# Cerebrospinal fluid proteome of normotensive Wistar Kyoto rats and spontaneously hypertensive rats, untreated or treated long term with amlodipine or atenolol

Cerebrospinal fluid was drawn from the cisterna magna of male rats about one year old. The rats were normotensive Wistar Kyoto (WKY) controls or spontaneously hypertensive rats (SHR) that were untreated or had been given amlodipine or atenolol from a young age for about a year. Amlodipine is a calcium channel blocker that lowers blood pressure by relaxing vascular smooth muscle. Atenolol is a beta-1 adrenergic blocker that lowers heart rate and cardiac output.

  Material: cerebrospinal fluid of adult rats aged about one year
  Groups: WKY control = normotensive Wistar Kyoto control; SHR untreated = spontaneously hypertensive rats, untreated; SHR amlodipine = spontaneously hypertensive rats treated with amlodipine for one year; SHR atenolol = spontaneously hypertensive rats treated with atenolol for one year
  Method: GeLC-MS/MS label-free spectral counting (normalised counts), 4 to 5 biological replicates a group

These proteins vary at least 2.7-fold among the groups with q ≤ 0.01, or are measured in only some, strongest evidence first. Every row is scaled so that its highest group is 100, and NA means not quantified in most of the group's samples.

  Chi3l1 – Chitinase-3-like protein 1; WKY control = 3, SHR untreated = 88, SHR amlodipine = 100, SHR atenolol = 83
  LOC500183 – LOC500183 protein; WKY control = 100, SHR untreated = 9, SHR amlodipine = 10, SHR atenolol = 8
  P01836 – Ig kappa chain C region, A allele; WKY control = 28, SHR untreated = 88, SHR amlodipine = 100, SHR atenolol = 84
  ENSRNOG00000066380 – Ig-like domain-containing protein; WKY control = 100, SHR untreated = 27, SHR amlodipine = 22, SHR atenolol = 27
  Serpina3l – Serine protease inhibitor A3L; WKY control = 100, SHR untreated = 37, SHR amlodipine = 40, SHR atenolol = 38
  Ighg – Ig gamma-1 chain C region; WKY control = 100, SHR untreated = 31, SHR amlodipine = 41, SHR atenolol = 29

The variable proteins listed each split WKY from the three SHR groups, with little difference between untreated and drug-treated SHR. Chitinase-3-like protein 1 (YKL-40, an astrocyte and inflammation-associated protein) and the Ig kappa chain C region are low in WKY but high in every SHR group, while Serpina3l, the Ig gamma-1 chain C region, an Ig-like domain-containing protein and LOC500183 are higher in WKY. WKY and SHR are separate inbred strains, so some of these differences, such as immunoglobulin allotype segments, may reflect genetic background rather than blood pressure.